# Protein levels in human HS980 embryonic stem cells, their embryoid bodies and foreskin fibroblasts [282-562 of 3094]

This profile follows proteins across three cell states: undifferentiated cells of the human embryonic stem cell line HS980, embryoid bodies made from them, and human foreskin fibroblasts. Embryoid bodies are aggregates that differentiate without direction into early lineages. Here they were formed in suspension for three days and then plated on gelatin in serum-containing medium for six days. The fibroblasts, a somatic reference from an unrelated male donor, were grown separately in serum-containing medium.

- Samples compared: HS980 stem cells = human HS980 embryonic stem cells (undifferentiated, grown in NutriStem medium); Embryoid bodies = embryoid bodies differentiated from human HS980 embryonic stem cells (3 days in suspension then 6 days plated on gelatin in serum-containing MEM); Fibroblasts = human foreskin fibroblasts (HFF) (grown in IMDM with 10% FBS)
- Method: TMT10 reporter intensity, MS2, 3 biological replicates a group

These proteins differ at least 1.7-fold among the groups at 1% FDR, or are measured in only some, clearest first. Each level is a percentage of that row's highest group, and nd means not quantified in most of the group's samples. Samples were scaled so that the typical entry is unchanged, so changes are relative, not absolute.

| symbol | protein id | protein name | HS980 stem cells | Embryoid bodies | Fibroblasts |
| --- | --- | --- | --- | --- | --- |
| PAIP2B | Q9ULR5 | Polyadenylate-binding protein-interacting protein 2B | 100 | 63 | 21 |
| FABP7 | O15540 | Fatty acid-binding protein, brain | 100 | 85 | 23 |
| RAB22A | Q9UL26 | Ras-related protein Rab-22A | 25 | 42 | 100 |
| CAST | A0A0C4DGB5 | Calpastatin | 24 | 52 | 100 |
| FLNC | Q14315 | Filamin-C | 27 | 32 | 100 |
| CDC42EP3 | Q9UKI2 | Cdc42 effector protein 3 | 23 | 48 | 100 |
| CDON | Q4KMG0 | Cell adhesion molecule-related/down-regulated by oncogenes | 18 | 50 | 100 |
| MATN2 | O00339 | Matrilin-2 | 27 | 35 | 100 |
| STARD10 | Q9Y365 | START domain-containing protein 10 | 27 | 100 | 30 |
| SYNPO2 | Q9UMS6 | Synaptopodin-2 | 23 | 32 | 100 |
| ENPEP | Q07075 | Glutamyl aminopeptidase | 21 | 100 | 24 |
| HSPB1 | P04792 | Heat shock protein beta-1 | 26 | 46 | 100 |
| IAH1 | Q2TAA2 | Isoamyl acetate-hydrolyzing esterase 1 homolog | 26 | 37 | 100 |
| PCYT1B | Q9Y5K3 | Choline-phosphate cytidylyltransferase B | 100 | 29 | 24 |
| SYNC | Q9H7C4 | Syncoilin | 27 | 29 | 100 |
| UBL3 | O95164 | Ubiquitin-like protein 3 | 21 | 51 | 100 |
| SERPINB6 | P35237 | Serpin B6 | 27 | 31 | 100 |
| LOXL2 | Q9Y4K0 | Lysyl oxidase homolog 2 | 27 | 40 | 100 |
| EHBP1L1 | Q8N3D4 | EH domain-binding protein 1-like protein 1 | 26 | 32 | 100 |
| TNFRSF1B | P20333 | Tumor necrosis factor receptor superfamily member 1B | 20 | 100 | 27 |
| F10 | P00742 | Coagulation factor X | 17 | 51 | 100 |
| CCDC92 | Q53HC0 | Coiled-coil domain-containing protein 92 | 23 | 41 | 100 |
| LIN28A | Q9H9Z2 | Protein lin-28 homolog A | 100 | 70 | 27 |
| IGFBP7 | Q16270 | Insulin-like growth factor-binding protein 7 | 24 | 83 | 100 |
| SMPDL3B | Q92485 | Acid sphingomyelinase-like phosphodiesterase 3b | 100 | 62 | 25 |
| P3H3 | Q8IVL6 | Prolyl 3-hydroxylase 3 | 36 | 27 | 100 |
| TRIML2 | Q8N7C3 | Probable E3 ubiquitin-protein ligase TRIML2 | 92 | 100 | 28 |
| DSC2 | Q02487 | Desmocollin-2 | 48 | 100 | 25 |
| DPYD | Q12882 | Dihydropyrimidine dehydrogenase [NADP(+)] | 20 | 31 | 100 |
| LRP2 | P98164 | Low-density lipoprotein receptor-related protein 2 | 27 | 100 | 27 |
| FILIP1L | Q4L180 | Filamin A-interacting protein 1-like | 31 | 28 | 100 |
| TWF1 | Q12792 | Twinfilin-1 | 27 | 42 | 100 |
| CAV2 | P51636 | Caveolin-2 | 27 | 24 | 100 |
| FRMD6 | Q96NE9 | FERM domain-containing protein 6 | 26 | 28 | 100 |
| FREM2 | Q5SZK8 | FRAS1-related extracellular matrix protein 2 | 29 | 100 | 28 |
| IFIT3 | O14879 | Interferon-induced protein with tetratricopeptide repeats 3 | 28 | 32 | 100 |
| ARHGAP29 | Q52LW3 | Rho GTPase-activating protein 29 | 26 | 100 | 51 |
| LAMA4 | Q16363 | Laminin subunit alpha-4 | 24 | 26 | 100 |
| KRT7 | P08729 | Keratin, type II cytoskeletal 7 | 26 | 100 | 65 |
| CYP19A1 | P11511 | Aromatase | 26 | 100 | 33 |
| RGN | Q15493 | Regucalcin | 21 | 55 | 100 |
| GPRC5C | Q9NQ84 | G-protein coupled receptor family C group 5 member C | 72 | 100 | 26 |
| S100A16 | Q96FQ6 | Protein S100-A16 | 27 | 45 | 100 |
| GSTK1 | Q9Y2Q3 | Glutathione S-transferase kappa 1 | 27 | 74 | 100 |
| SEPTIN5 | Q99719 | Septin-5 | 17 | 53 | 100 |
| PLOD2 | O00469 | Procollagen-lysine,2-oxoglutarate 5-dioxygenase 2 | 28 | 35 | 100 |
| LIMD2 | Q9BT23 | LIM domain-containing protein 2 | 100 | 26 | 26 |
| ALCAM | Q13740 | CD166 antigen | 28 | 31 | 100 |
| RGMB | Q6NW40 | Repulsive guidance molecule B | 20 | 28 | 100 |
| CTSZ | Q9UBR2 | Cathepsin Z | 27 | 65 | 100 |
| CTSV | O60911 | Cathepsin L2 | 27 | 100 | 34 |
| ATG4C | Q96DT6 | Cysteine protease ATG4C | 23 | 34 | 100 |
| TBC1D31 | Q96DN5 | TBC1 domain family member 31 | 15 | 20 | 100 |
| ZNF90 | Q03938 | Zinc finger protein 90 | 100 | 66 | 24 |
| ERGIC1 | Q969X5 | Endoplasmic reticulum-Golgi intermediate compartment protein 1 | 28 | 32 | 100 |
| FMN2 | Q9NZ56 | Formin-2 | 25 | 29 | 100 |
| PRXL2A | Q9BRX8 | Peroxiredoxin-like 2A | 53 | 100 | 22 |
| CEP128 | Q6ZU80 | Centrosomal protein of 128 kDa | 23 | 26 | 100 |
| RIMS2 | D6RA03 | Regulating synaptic membrane exocytosis 2 | 20 | 27 | 100 |
| STAT6 | P42226 | Signal transducer and activator of transcription 6 | 26 | 56 | 100 |
| GALNT5 | Q7Z7M9 | Polypeptide N-acetylgalactosaminyltransferase 5 | 24 | 29 | 100 |
| MT1F | P04733 | Metallothionein-1F | 100 | 20 | 21 |
| ABHD14B | Q96IU4 | Putative protein-lysine deacylase ABHD14B | 25 | 29 | 100 |
| RAC2 | P15153 | Ras-related C3 botulinum toxin substrate 2 | 28 | 21 | 100 |
| CASP1/CARD16 | P29466 | Caspase-1 | 17 | 16 | 100 |
| LUM | P51884 | Lumican | 22 | 100 | 28 |
| TSPAN15 | O95858 | Tetraspanin-15 | 26 | 100 | 24 |
| COLEC12 | Q5KU26 | Collectin-12 | 27 | 100 | 34 |
| CDH5 | P33151 | Cadherin-5 | 25 | 100 | 28 |
| FKBP7 | Q9Y680 | Peptidyl-prolyl cis-trans isomerase FKBP7 | 28 | 32 | 100 |
| LPAR1 | Q92633 | Lysophosphatidic acid receptor 1 | nd | 18 | 100 |
| CLIC3 | O95833 | Chloride intracellular channel protein 3 | 26 | 100 | 57 |
| CALU | O43852 | Calumenin | 29 | 34 | 100 |
| EPB41L3 | A8K968 | Erythrocyte membrane protein band 4.1 like 3 | 28 | 100 | 47 |
| STS | P08842 | Steryl-sulfatase | 26 | 100 | 30 |
| TRAM2 | Q15035 | Translocating chain-associated membrane protein 2 | 26 | 27 | 100 |
| LIN28B | A0A1B0GVD3 | Lin-28 homolog B | 100 | 73 | 27 |
| FST | P19883 | Follistatin | 26 | 100 | 47 |
| PLAUR | Q03405 | Urokinase plasminogen activator surface receptor | 28 | 29 | 100 |
| TNFRSF8 | P28908 | Tumor necrosis factor receptor superfamily member 8 | 100 | 22 | 25 |
| SMARCA2 | P51531 | SWI/SNF-related matrix-associated actin-dependent regulator of chromatin subfamily A member 2 | 28 | 100 | 48 |
| FAM107B | Q9H098 | Protein FAM107B | 29 | 100 | 30 |
| CDH11 | P55287 | Cadherin-11 | 29 | 36 | 100 |
| ARID3A | Q99856 | AT-rich interactive domain-containing protein 3A | 49 | 100 | 28 |
| JUN | P05412 | Transcription factor Jun | 27 | 55 | 100 |
| F3 | P13726 | Tissue factor | 22 | 28 | 100 |
| HELLS | Q9NRZ9 | Lymphoid-specific helicase | 100 | 38 | 29 |
| EPS8 | Q12929 | Epidermal growth factor receptor kinase substrate 8 | 27 | 37 | 100 |
| ITGA3 | P26006 | Integrin alpha-3 | 30 | 31 | 100 |
| H0YC42 | H0YC42 | Tumor protein D52 | 52 | 100 | 16 |
| PARD6B | Q9BYG5 | Partitioning defective 6 homolog beta | 77 | 100 | 29 |
| ENDOD1 | O94919 | Endonuclease domain-containing 1 protein | 27 | 37 | 100 |
| SIAE | Q9HAT2 | Sialate O-acetylesterase | 26 | 64 | 100 |
| SH3PXD2A | Q5TCZ1 | SH3 and PX domain-containing protein 2A | 29 | 38 | 100 |
| FUT8 | Q9BYC5 | Alpha-(1,6)-fucosyltransferase | 29 | 100 | 48 |
| COL5A2 | P05997 | Collagen alpha-2(V) chain | 29 | 52 | 100 |
| CALB1 | P05937 | Calbindin | 100 | 38 | 25 |
| GDF15 | Q99988 | Growth/differentiation factor 15 | 29 | 52 | 100 |
| PRSS23 | O95084 | Serine protease 23 | 29 | 74 | 100 |
| LOX | P28300 | Protein-lysine 6-oxidase | 27 | 30 | 100 |
| EHD3 | Q9NZN3 | EH domain-containing protein 3 | 30 | 34 | 100 |
| PKP3 | Q9Y446 | Plakophilin-3 | 37 | 100 | 25 |
| ABCG2 | Q9UNQ0 | Broad substrate specificity ATP-binding cassette transporter ABCG2 | 28 | 100 | 27 |
| WNT5A | P41221 | Protein Wnt-5a | 25 | 36 | 100 |
| PSTPIP2 | Q9H939 | Proline-serine-threonine phosphatase-interacting protein 2 | 29 | 100 | 58 |
| TRIM71 | Q2Q1W2 | E3 ubiquitin-protein ligase TRIM71 | 100 | 70 | 29 |
| SH3KBP1 | Q96B97 | SH3 domain-containing kinase-binding protein 1 | 29 | 100 | 77 |
| TPM1 | H0YNC7 |  | 28 | 59 | 100 |
| MYDGF | Q969H8 | Myeloid-derived growth factor | 30 | 33 | 100 |
| GATA2 | P23769 | Endothelial transcription factor GATA-2 | 28 | 100 | 33 |
| CGN | Q9P2M7 | Cingulin | 55 | 100 | 27 |
| ATP2B4 | P23634 | Plasma membrane calcium-transporting ATPase 4 | 29 | 78 | 100 |
| PLS1 | Q14651 | Plastin-1 | 68 | 100 | 28 |
| SOX2 | P48431 | Transcription factor SOX-2 | 100 | 28 | 29 |
| SYT2 | Q8N9I0 | Synaptotagmin-2 | 100 | 30 | 20 |
| STOM | P27105 | Stomatin | 29 | 100 | 56 |
| IGFBP4 | P22692 | Insulin-like growth factor-binding protein 4 | 28 | 35 | 100 |
| ATP6V1C2 | Q8NEY4 | V-type proton ATPase subunit C 2 | 25 | 100 | 31 |
| NHERF1 | O14745 | Na(+)/H(+) exchange regulatory cofactor NHE-RF1 | 36 | 100 | 30 |
| DCLK2 | Q8N568 | Serine/threonine-protein kinase DCLK2 | 27 | 23 | 100 |
| PODXL | O00592 | Podocalyxin | 100 | 82 | 30 |
| OPTN | Q96CV9 | Optineurin | 29 | 54 | 100 |
| NASP | P49321 | Nuclear autoantigenic sperm protein | 100 | 83 | 30 |
| GPC3 | P51654 | Glypican-3 | 100 | 70 | 25 |
| LOXL1 | Q08397 | Lysyl oxidase homolog 1 | 26 | 32 | 100 |
| SERPINB8 | P50452 | Serpin B8 | 31 | 31 | 100 |
| SNCA | P37840 | Alpha-synuclein | 100 | 39 | 29 |
| GNS | P15586 | N-acetylglucosamine-6-sulfatase | 30 | 46 | 100 |
| TACSTD2 | P09758 | Tumor-associated calcium signal transducer 2 | 27 | 100 | 33 |
| LMOD1 | P29536 | Leiomodin-1 | 28 | 44 | 100 |
| LIMA1 | Q9UHB6 | LIM domain and actin-binding protein 1 | 29 | 75 | 100 |
| NTM | Q9P121 | Neurotrimin | 29 | 29 | 100 |
| MYO1C | O00159 | Unconventional myosin-Ic | 30 | 46 | 100 |
| OLFML3 | Q9NRN5 | Olfactomedin-like protein 3 | 29 | 100 | 32 |
| ESRP1 | Q6NXG1 | Epithelial splicing regulatory protein 1 | 100 | 77 | 30 |
| SNX11 | Q9Y5W9 | Sorting nexin-11 | 19 | 32 | 100 |
| EDARADD | Q8WWZ3 | Ectodysplasin-A receptor-associated adapter protein | 72 | 100 | 14 |
| POSTN | Q15063 | Periostin | 30 | 45 | 100 |
| IFI16 | Q16666 | Gamma-interferon-inducible protein 16 | 28 | 98 | 100 |
| COL12A1 | Q99715 | Collagen alpha-1(XII) chain | 30 | 62 | 100 |
| CTSB | P07858 | Cathepsin B | 30 | 53 | 100 |
| DGKA | P23743 | Diacylglycerol kinase alpha | 30 | 43 | 100 |
| ADK | P55263 | Adenosine kinase | 30 | 46 | 100 |
| ANKRD13A | Q8IZ07 | Ankyrin repeat domain-containing protein 13A | 31 | 36 | 100 |
| PIEZO1 | Q92508 | Piezo-type mechanosensitive ion channel component 1 | 29 | 46 | 100 |
| TPD52L1 | Q16890 | Tumor protein D53 | 27 | 100 | 25 |
| RAX | Q9Y2V3 | Retinal homeobox protein Rx | 26 | 34 | 100 |
| GSTM3 | P21266 | Glutathione S-transferase Mu 3 | 29 | 70 | 100 |
| COL4A5 | P29400 | Collagen alpha-5(IV) chain | 28 | 83 | 100 |
| ANGPTL3 | Q9Y5C1 | Angiopoietin-related protein 3 | 18 | 54 | 100 |
| IGDCC4 | Q8TDY8 | Immunoglobulin superfamily DCC subclass member 4 | 26 | 45 | 100 |
| SLCO2A1 | Q92959 | Solute carrier organic anion transporter family member 2A1 | 26 | 100 | 31 |
| SEMA7A | O75326 | Semaphorin-7A | 31 | 52 | 100 |
| TCEAL2 | Q9H3H9 | Transcription elongation factor A protein-like 2 | 100 | 25 | 27 |
| ALPK2 | Q86TB3 | Alpha-protein kinase 2 | 23 | 39 | 100 |
| COL9A3 | Q14050 | Collagen alpha-3(IX) chain | 100 | 81 | 21 |
| CADM1 | Q9BY67 | Cell adhesion molecule 1 | 49 | 100 | 28 |
| GBA1 | P04062 | Lysosomal acid glucosylceramidase | 31 | 39 | 100 |
| PHLDB1 | Q86UU1 | Pleckstrin homology-like domain family B member 1 | 34 | 31 | 100 |
| PARVA | Q9NVD7 | Alpha-parvin | 30 | 52 | 100 |
| CAMKV | Q8NCB2 | CaM kinase-like vesicle-associated protein | 100 | 31 | 30 |
| SLC7A8 | Q9UHI5 | Large neutral amino acids transporter small subunit 2 | 46 | 100 | 29 |
| ATP2B3 | Q16720 | Plasma membrane calcium-transporting ATPase 3 | 24 | 100 | 56 |
| SYNE1 | Q8NF91 | Nesprin-1 | 26 | 31 | 100 |
| SLFN5 | Q08AF3 | Schlafen family member 5 | 30 | 57 | 100 |
| PSIP1 | O75475 | PC4 and SFRS1-interacting protein | 100 | 57 | 31 |
| CCBE1 | Q6UXH8 | Collagen and calcium-binding EGF domain-containing protein 1 | 26 | 100 | 58 |
| SFRP2 | Q96HF1 | Secreted frizzled-related protein 2 | 100 | 37 | 28 |
| CPT1A | P50416 | Carnitine O-palmitoyltransferase 1, liver isoform | 29 | 28 | 100 |
| MAB21L1 | Q13394 | Putative nucleotidyltransferase MAB21L1 | 33 | 31 | 100 |
| SERPINB7 | O75635 | Serpin B7 | 28 | 30 | 100 |
| WIPF1 | O43516 | WAS/WASL-interacting protein family member 1 | 30 | 100 | 88 |
| CGA | P01215 | Glycoprotein hormones alpha chain | 28 | 100 | 21 |
| SCD5 | Q86SK9 | Stearoyl-CoA desaturase 5 | 24 | 61 | 100 |
| MID1IP1 | Q9NPA3 | Mid1-interacting protein 1 | 100 | 37 | 31 |
| TMEM119 | Q4V9L6 | Transmembrane protein 119 | 19 | 22 | 100 |
| VANGL2 | Q9ULK5 | Vang-like protein 2 | 100 | 66 | 30 |
| SZT2 | Q5T011 | KICSTOR complex protein SZT2 | 18 | 26 | 100 |
| PARP4 | Q9UKK3 | Protein mono-ADP-ribosyltransferase PARP4 | 32 | 37 | 100 |
| SH3BGRL3 | Q9H299 | SH3 domain-binding glutamic acid-rich-like protein 3 | 31 | 38 | 100 |
| ITGA4 | P13612 | Integrin alpha-4 | 28 | 31 | 100 |
| ZNF219 | Q9P2Y4 | Zinc finger protein 219 | 100 | 56 | 26 |
| AFAP1L2 | Q8N4X5 | Actin filament-associated protein 1-like 2 | 23 | 100 | 27 |
| ESRP2 | Q9H6T0 | Epithelial splicing regulatory protein 2 | 78 | 100 | 31 |
| PRAF2 | O60831 | PRA1 family protein 2 | 28 | 24 | 100 |
| SMPD1 | P17405 | Sphingomyelin phosphodiesterase | 28 | 39 | 100 |
| PRKCZ | Q05513 | Protein kinase C zeta type | 63 | 100 | 29 |
| H1-1 | Q02539 | Histone H1.1 | 100 | 94 | 32 |
| MYPN | Q86TC9 | Myopalladin | 23 | 26 | 100 |
| IGSF1 | Q8N6C5 | Immunoglobulin superfamily member 1 | 100 | 50 | 28 |
| RBMXL1 | Q96E39 | RNA binding motif protein, X-linked-like-1 | 77 | 100 | 29 |
| PRG4 | Q92954 | Proteoglycan 4 | 25 | 40 | 100 |
| CA3 | P07451 | Carbonic anhydrase 3 | 30 | 100 | 39 |
| MAP7D2 | Q96T17 | MAP7 domain-containing protein 2 | 100 | 71 | 23 |
| TRIM24 | O15164 | Transcription intermediary factor 1-alpha | 100 | 73 | 32 |
| GFPT2 | O94808 | Glutamine--fructose-6-phosphate aminotransferase [isomerizing] 2 | 100 | 31 | 39 |
| PLOD1 | Q02809 | Procollagen-lysine,2-oxoglutarate 5-dioxygenase 1 | 32 | 35 | 100 |
| SVEP1 | Q4LDE5 | Sushi, von Willebrand factor type A, EGF and pentraxin domain-containing protein 1 | 31 | 100 | 53 |
| LAD1 | O00515 | Ladinin-1 | 80 | 100 | 32 |
| PLPPR3 | Q6T4P5 | Phospholipid phosphatase-related protein type 3 | 18 | 100 | 18 |
| S100A13 | Q99584 | Protein S100-A13 | 29 | 100 | 91 |
| FBN2 | P35556 | Fibrillin-2 | 28 | 100 | 56 |
| LMCD1 | Q9NZU5 | LIM and cysteine-rich domains protein 1 | 41 | 32 | 100 |
| HMGCL | P35914 | Hydroxymethylglutaryl-CoA lyase, mitochondrial | 31 | 72 | 100 |
| CRMP1 | E9PD68 | Dihydropyrimidinase-related protein 1 | 100 | 74 | 31 |
| CBX2 | Q14781 | Chromobox protein homolog 2 | 100 | 47 | 32 |
| SIL1 | Q9H173 | Nucleotide exchange factor SIL1 | 32 | 45 | 100 |
| SHTN1 | A0MZ66 | Shootin-1 | 41 | 100 | 31 |
| ANTXR1 | Q9H6X2 | Anthrax toxin receptor 1 | 28 | 35 | 100 |
| SMAP2 | Q8WU79 | Stromal membrane-associated protein 2 | 28 | 38 | 100 |
| PLOD3 | O60568 | Multifunctional procollagen lysine hydroxylase and glycosyltransferase LH3 | 32 | 36 | 100 |
| UACA | Q9BZF9 | Uveal autoantigen with coiled-coil domains and ankyrin repeats | 22 | 33 | 100 |
| MYO5B | Q9ULV0 | Unconventional myosin-Vb | 32 | 100 | 31 |
| PCDHGB5 | Q9Y5G0 | Protocadherin gamma-B5 | 27 | 32 | 100 |
| LAYN | Q6UX15 | Layilin | 30 | 39 | 100 |
| CTSL | P07711 | Procathepsin L | 31 | 100 | 88 |
| NLRP2 | Q9NX02 | NACHT, LRR and PYD domains-containing protein 2 | 70 | 100 | 32 |
| CGNL1 | Q0VF96 | Cingulin-like protein 1 | 100 | 74 | 32 |
| VAMP3 | Q15836 | Vesicle-associated membrane protein 3 | 31 | 49 | 100 |
| MARCKSL1 | P49006 | MARCKS-related protein | 100 | 74 | 29 |
| AASS | Q9UDR5 | Alpha-aminoadipic semialdehyde synthase, mitochondrial | 100 | 47 | 32 |
| HMGCR | P04035 | 3-hydroxy-3-methylglutaryl-coenzyme A reductase | 100 | 50 | 31 |
| ZNF837 | Q96EG3 | Zinc finger protein 837 | 100 | 94 | 24 |
| PLA2G2A | P14555 | Phospholipase A2, membrane associated | 24 | 100 | 25 |
| P3H4 | Q92791 | Endoplasmic reticulum protein SC65 | 42 | 32 | 100 |
| PCOLCE | Q15113 | Procollagen C-endopeptidase enhancer 1 | 32 | 36 | 100 |
| MTA3 | Q9BTC8 | Metastasis-associated protein MTA3 | 100 | 71 | 32 |
| SNCG | O76070 | Gamma-synuclein | 100 | 29 | 39 |
| PDPN | Q86YL7 | Podoplanin | 100 | 49 | 28 |
| ITGA5 | P08648 | Integrin alpha-5 | 31 | 37 | 100 |
| TFAM | Q00059 | Transcription factor A, mitochondrial | 100 | 78 | 32 |
| RETSAT | Q6NUM9 | All-trans-retinol 13,14-reductase | 32 | 38 | 100 |
| SMPDL3A | Q92484 | Cyclic GMP-AMP phosphodiesterase SMPDL3A | 31 | 100 | 64 |
| SLC27A6 | Q9Y2P4 | Long-chain fatty acid transport protein 6 | 52 | 100 | 29 |
| RNASE4 | P34096 | Ribonuclease 4 | 18 | 49 | 100 |
| PVR | P15151 | Poliovirus receptor | 31 | 31 | 100 |
| FTL | P02792 | Ferritin light chain | 100 | 29 | 32 |
| SERPING1 | P05155 | Plasma protease C1 inhibitor | 56 | 100 | 31 |
| FLVCR1 | Q9Y5Y0 | Choline/ethanolamine transporter FLVCR1 | 100 | 41 | 30 |
| KIF16B | Q96L93 | Kinesin-like protein KIF16B | 36 | 100 | 33 |
| MX1 | P20591 | Interferon-induced GTP-binding protein Mx1 | 30 | 100 | 31 |
| ADAM9 | Q13443 | Disintegrin and metalloproteinase domain-containing protein 9 | 32 | 54 | 100 |
| WIPI1 | Q5MNZ9 | WD repeat domain phosphoinositide-interacting protein 1 | 32 | 57 | 100 |
| ATP1A2 | P50993 | Sodium/potassium-transporting ATPase subunit alpha-2 | 100 | 28 | 19 |
| PRR15 | Q8IV56 | Proline-rich protein 15 | 23 | 100 | 34 |
| MPRIP | Q6WCQ1 | Myosin phosphatase Rho-interacting protein | 33 | 42 | 100 |
| VRTN | Q9H8Y1 | Vertnin | 100 | 32 | 32 |
| P4HA1 | P13674 | Prolyl 4-hydroxylase subunit alpha-1 | 33 | 37 | 100 |
| AK4 | P27144 | Adenylate kinase 4, mitochondrial | 100 | 28 | 30 |
| LCK | P06239 | Tyrosine-protein kinase Lck | 100 | 26 | 31 |
| CORO1C | Q9ULV4 | Coronin-1C | 31 | 51 | 100 |
| TLN1 | Q9Y490 | Talin-1 | 33 | 42 | 100 |
| SLIT2 | O94813 | Slit homolog 2 protein | 26 | 32 | 100 |
| STARD13 | Q9Y3M8 | StAR-related lipid transfer protein 13 | 31 | 46 | 100 |
| STRBP | Q96SI9 | Spermatid perinuclear RNA-binding protein | 100 | 80 | 32 |
| TIMP2 | P16035 | Metalloproteinase inhibitor 2 | 31 | 60 | 100 |
| CPQ | Q9Y646 | Carboxypeptidase Q | 26 | 42 | 100 |
| PTS | Q03393 | 6-pyruvoyl tetrahydrobiopterin synthase | 26 | 100 | 46 |
| CDH2 | P19022 | Cadherin-2 | 40 | 31 | 100 |
| ARID5B | Q14865 | AT-rich interactive domain-containing protein 5B | 32 | 39 | 100 |
| UAP1L1 | Q3KQV9 | UDP-N-acetylhexosamine pyrophosphorylase-like protein 1 | 23 | 33 | 100 |
| RAB11FIP5 | Q9BXF6 | Rab11 family-interacting protein 5 | 33 | 47 | 100 |
| CD274 | Q9NZQ7 | Programmed cell death 1 ligand 1 | 26 | 100 | 55 |
| DCBLD1 | Q8N8Z6 | Discoidin, CUB and LCCL domain-containing protein 1 | 26 | 41 | 100 |
| CPE | P16870 | Carboxypeptidase E | 34 | 100 | 37 |
| RUFY2 | Q8WXA3 | RUN and FYVE domain-containing protein 2 | 33 | 38 | 100 |
| PTGR3 | Q8N4Q0 | Prostaglandin reductase 3 | 27 | 40 | 100 |
| IGSF3 | O75054 | Immunoglobulin superfamily member 3 | 30 | 100 | 45 |
| ABCC3 | O15438 | ATP-binding cassette sub-family C member 3 | 31 | 26 | 100 |
| ZIC3/ZIC1 | O60481 | Zinc finger protein ZIC 3 | 100 | 26 | 29 |
| UBE2S | Q16763 | Ubiquitin-conjugating enzyme E2 S | 100 | 33 | 40 |
| CYP11A1 | P05108 | Cholesterol side-chain cleavage enzyme, mitochondrial | 32 | 100 | 40 |
| RBPMS2 | Q6ZRY4 | RNA-binding protein with multiple splicing 2 | 100 | 46 | 30 |
| SYNE3 | Q6ZMZ3 | Nesprin-3 | 34 | 88 | 100 |
| JARID2 | Q92833 | Protein Jumonji | 100 | 34 | 33 |
| MRGPRF | Q96AM1 | Mas-related G-protein coupled receptor member F | 36 | 26 | 100 |
| FGFBP3 | Q8TAT2 | Fibroblast growth factor-binding protein 3 | 100 | 26 | 29 |
| EFHD1 | Q9BUP0 | EF-hand domain-containing protein D1 | 27 | 100 | 31 |
| CBX8 | Q9HC52 | Chromobox protein homolog 8 | 28 | 55 | 100 |
| TSR2 | Q969E8 | Pre-rRNA-processing protein TSR2 homolog | 100 | 66 | 30 |
| ATP2B1 | P20020 | Plasma membrane calcium-transporting ATPase 1 | 33 | 100 | 56 |